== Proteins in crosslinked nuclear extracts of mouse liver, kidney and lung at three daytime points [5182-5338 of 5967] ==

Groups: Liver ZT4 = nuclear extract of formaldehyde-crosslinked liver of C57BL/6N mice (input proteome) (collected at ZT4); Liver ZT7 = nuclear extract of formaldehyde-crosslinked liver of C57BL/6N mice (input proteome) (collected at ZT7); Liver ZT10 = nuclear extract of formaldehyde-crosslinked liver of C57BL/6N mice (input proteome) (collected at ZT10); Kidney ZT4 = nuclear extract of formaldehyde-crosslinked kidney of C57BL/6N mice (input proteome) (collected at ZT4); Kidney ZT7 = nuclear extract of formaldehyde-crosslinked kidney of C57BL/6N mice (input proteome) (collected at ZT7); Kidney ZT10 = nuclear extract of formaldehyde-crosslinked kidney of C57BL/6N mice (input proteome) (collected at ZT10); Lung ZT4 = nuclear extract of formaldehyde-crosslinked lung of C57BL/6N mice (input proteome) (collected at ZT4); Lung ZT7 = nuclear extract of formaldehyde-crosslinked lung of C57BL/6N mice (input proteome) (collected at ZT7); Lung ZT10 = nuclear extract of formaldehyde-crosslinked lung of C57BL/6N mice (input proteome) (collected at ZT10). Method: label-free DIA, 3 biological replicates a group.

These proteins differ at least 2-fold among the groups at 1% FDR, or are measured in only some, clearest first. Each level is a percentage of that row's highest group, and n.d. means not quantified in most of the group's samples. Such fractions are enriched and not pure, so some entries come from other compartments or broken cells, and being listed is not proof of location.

symbol	Liver ZT4	Liver ZT7	Liver ZT10	Kidney ZT4	Kidney ZT7	Kidney ZT10	Lung ZT4	Lung ZT7	Lung ZT10
Dido1	100	79	49	55	72	56	50	47	62
Thsd1	n.d.	36	n.d.	n.d.	n.d.	n.d.	91	91	100
Gnaz	n.d.	n.d.	n.d.	n.d.	n.d.	38	62	100	63
Nol10	92	100	57	30	42	n.d.	33	n.d.	56
Psmb6	60	65	100	71	56	61	37	54	45
Skic3	65	99	100	37	55	79	49	45	55
Cnpy2	73	55	59	100	80	48	54	67	31
Gnl2	80	100	53	36	61	38	55	38	66
Zfand3	100	69	55	80	84	32	67	50	50
Rab18	56	39	71	81	56	72	74	100	71
Frmd4b	100	45	80	32	47	43	66	51	83
Wdr77	48	53	80	94	71	96	70	100	70
Noa1	44	39	72	54	75	100	n.d.	32	n.d.
Map2k1	43	99	71	98	90	78	100	93	71
Dip2b	n.d.	33	50	n.d.	28	60	83	88	100
Sh3gl1	54	49	36	81	64	50	91	100	84
Wdr53	81	62	58	100	92	70	32	n.d.	n.d.
Alox12	n.d.	n.d.	n.d.	n.d.	n.d.	22	57	100	91
Ugt2b37	36	93	100	n.d.	n.d.	n.d.	n.d.	n.d.	n.d.
Rbm8a	80	90	34	100	76	49	36	51	43
Rbfox2	86	100	38	66	42	29	61	65	64
Klhdc4	61	95	100	n.d.	34	55	n.d.	n.d.	n.d.
Vps54	71	86	100	30	57	78	35	54	66
Lancl2	43	49	64	50	55	96	98	100	89
Polr3a	29	45	37	32	41	100	96	n.d.	61
Sult2a8	38	100	90	n.d.	n.d.	n.d.	n.d.	n.d.	n.d.
Atp6v0d2	n.d.	n.d.	n.d.	53	68	100	n.d.	n.d.	n.d.
Ctsh	94	37	100	83	98	54	51	69	49
Fam151b	n.d.	n.d.	35	n.d.	n.d.	n.d.	83	100	43
Gdap2	65	66	100	n.d.	30	72	31	40	40
Hnrnpa3	79	79	33	100	76	38	52	49	52
Pcyt1a	84	100	42	91	55	38	48	43	42
Abhd16a	41	41	60	37	30	81	83	98	100
Zbed3	n.d.	n.d.	n.d.	100	83	72	29	35	40
Gtf2f1	76	97	45	100	81	31	48	47	66
Bud13	50	100	29	72	64	40	33	32	35
Ccdc6	47	57	47	88	100	51	63	64	64
Mre11	79	100	48	73	67	70	46	44	54
Xpo7	51	96	89	34	43	100	39	49	52
Agxt	65	45	100	n.d.	n.d.	n.d.	n.d.	n.d.	n.d.
Mapkap1	36	65	n.d.	n.d.	50	100	54	45	88
Cyp17a1	50	27	100	n.d.	n.d.	n.d.	n.d.	n.d.	n.d.
Mau2	55	100	57	33	47	89	63	55	65
Hspa13	80	69	100	77	43	60	66	77	58
Hmga1	100	74	31	82	74	32	60	75	78
Psmd2	54	45	100	31	44	61	68	66	59
Mfn2	55	53	100	36	36	90	32	32	37
Bpnt2	69	35	53	96	80	66	73	100	58
Dennd6a	n.d.	53	29	n.d.	79	70	100	83	82
Ggt1	n.d.	n.d.	n.d.	85	100	68	n.d.	n.d.	n.d.
Dhx36	61	100	83	30	45	79	41	35	52
Radil	n.d.	n.d.	n.d.	n.d.	n.d.	n.d.	50	55	100
Rnf2	60	71	39	100	74	62	43	46	50
Aqr	67	100	57	30	44	67	38	60	76
Uckl1	37	44	33	51	50	100	77	77	76
Gpd1l	65	48	99	69	76	100	72	64	47
Pex19	100	56	83	93	80	49	59	61	35
Hexb	60	48	54	96	100	71	54	65	52
Shank2	44	n.d.	36	75	100	60	n.d.	n.d.	n.d.
Csde1	84	88	100	60	59	76	48	49	52
Cox15	n.d.	n.d.	n.d.	37	70	100	n.d.	n.d.	n.d.
Gba1	53	39	53	39	n.d.	42	100	94	46
Dcun1d5	37	42	54	100	87	40	65	53	49
Anapc5	72	85	53	33	48	100	81	91	98
Gtf2h3	64	99	95	52	61	100	69	46	58
Snrnp27	100	87	43	93	90	43	49	44	60
Rarres2	78	82	72	52	47	55	89	100	92
Ccdc22	66	85	75	73	100	95	53	47	59
Elp6	36	62	74	46	39	100	51	49	36
Arih2	97	87	100	48	52	67	63	73	42
Tatdn1	32	40	38	100	81	74	55	65	n.d.
Cryzl1	55	45	64	62	90	100	68	77	53
Smim24	n.d.	n.d.	n.d.	66	37	100	n.d.	n.d.	n.d.
Rnf113a2	57	65	45	100	88	51	50	38	40
Gtpbp1	46	58	75	40	62	100	100	91	97
Zc3h7b	39	59	49	40	51	70	62	67	100
Xpr1	n.d.	34	n.d.	96	100	91	48	50	60
Rabl6	36	50	36	82	78	100	62	72	74
Cdkn1b	40	34	37	100	74	45	80	82	61
Nxt2	100	96	34	80	61	79	97	n.d.	94
Cyp2c68	30	37	100	n.d.	n.d.	n.d.	n.d.	n.d.	n.d.
Eps15	65	55	53	53	65	47	76	82	100
Psmb3	53	77	100	48	53	79	84	75	59
Synrg	54	46	46	97	100	72	54	51	61
Psma3	66	51	100	59	45	57	63	96	55
Cops3	40	45	96	37	59	87	97	100	94
Ccar2	100	88	63	48	67	56	65	65	87
Ddx20	65	100	76	31	55	70	39	40	80
Prr15l	n.d.	n.d.	n.d.	91	72	36	71	78	100
Cc2d1a	58	33	53	40	53	63	91	75	100
Secisbp2l	71	100	62	44	43	34	56	47	33
Ube2l3	36	34	52	72	83	34	97	100	57
Pld3	48	38	50	67	43	100	57	74	51
Dpf3	100	73	52	49	68	38	n.d.	n.d.	n.d.
Tubgcp2	71	97	58	31	48	69	85	54	100
Mapre3	45	65	55	100	66	60	98	84	82
Sec13	82	100	90	62	60	72	56	66	50
Prpf6	83	100	69	42	57	75	38	36	54
Fcgr2	76	79	100	57	33	n.d.	n.d.	n.d.	n.d.
Lig3	95	100	70	43	64	74	41	33	48
Mup3	29	100	89	57	68	56	n.d.	n.d.	n.d.
Uqcc2	40	48	45	100	76	99	60	64	38
Eln	n.d.	n.d.	n.d.	n.d.	n.d.	n.d.	19	27	100
Rrp9	67	100	61	44	42	50	43	34	48
Znf787	64	88	37	100	85	51	32	42	39
Wdr26	79	95	99	40	49	79	87	94	100
Nif3l1	34	59	69	44	51	82	61	100	54
Ttc9c	63	75	59	100	71	54	41	39	36
Arfgef1	29	40	56	45	52	100	37	36	39
Spg21	40	45	43	61	49	100	80	72	58
Alg2	43	72	74	38	33	100	53	54	71
Vamp4	45	39	34	100	63	39	56	57	57
Arhgap22	n.d.	n.d.	n.d.	51	100	37	63	52	68
Kat8	56	100	47	50	66	49	38	39	82
Rela	59	100	63	49	51	65	95	98	90
Eif5a	100	94	90	93	70	61	56	62	39
Elac2	59	48	100	34	31	97	71	39	41
Cep97	n.d.	32	34	52	62	100	68	44	60
Arhgap42	100	85	53	36	49	42	79	64	90
Pgls	71	61	96	91	100	63	71	71	39
Snrpa	75	100	39	97	66	37	39	42	41
Tep1	42	66	83	49	32	75	81	79	100
Mtmr2	n.d.	39	44	47	48	84	94	93	100
Ap2s1	31	76	52	29	34	100	59	63	86
Cpne2	82	100	70	61	38	70	66	99	90
Hnrnpab	100	91	40	89	77	37	49	54	52
Chad	n.d.	n.d.	n.d.	n.d.	n.d.	30	100	33	52
Tmed9	50	44	51	100	55	41	84	93	58
Exosc1	72	100	56	60	54	60	58	42	50
Dnajc11	83	49	100	41	42	85	39	37	38
Tmem254	28	100	17	n.d.	n.d.	16	n.d.	n.d.	n.d.
H2bc21	n.d.	n.d.	n.d.	82	86	n.d.	78	32	100
Jak2	n.d.	37	n.d.	n.d.	30	32	67	51	100
Ldlrap1	36	83	88	n.d.	58	82	93	100	91
Ints10	86	81	94	n.d.	49	100	42	54	66
Poglut1	57	47	55	77	46	61	89	100	95
B4galt3	100	n.d.	49	44	37	47	36	36	n.d.
Hspb7	n.d.	n.d.	n.d.	n.d.	n.d.	n.d.	100	16	61
Cntrob	54	100	76	33	86	56	49	n.d.	n.d.
Yif1b	32	60	67	69	55	47	71	84	100
Snrpc	70	78	45	99	90	30	73	100	67
Pten	48	61	75	49	47	100	76	94	59
Ralgapa1	n.d.	n.d.	n.d.	36	46	100	55	49	56
Ranbp3	53	38	55	61	61	55	95	100	72
Clcn7	30	39	48	38	31	100	79	91	73
Spink1	n.d.	n.d.	n.d.	100	72	41	n.d.	n.d.	n.d.
Thbs4	n.d.	n.d.	n.d.	n.d.	n.d.	32	100	49	43
Tubgcp6	65	62	77	40	54	62	92	80	100
Pgd	37	40	79	44	66	82	92	100	63
Hnrnph2	57	73	48	100	94	40	51	53	45
Stx8	62	49	58	90	75	59	91	99	100
Diablo	47	32	75	89	69	100	65	85	35
Mark3	44	48	57	54	60	71	81	95	100
Ltbr	49	39	n.d.	83	n.d.	33	73	100	68
Ifi204	68	100	67	39	39	85	76	56	89
Cdc73	91	100	71	54	62	83	44	41	70
Npr2	n.d.	n.d.	n.d.	n.d.	n.d.	37	85	74	100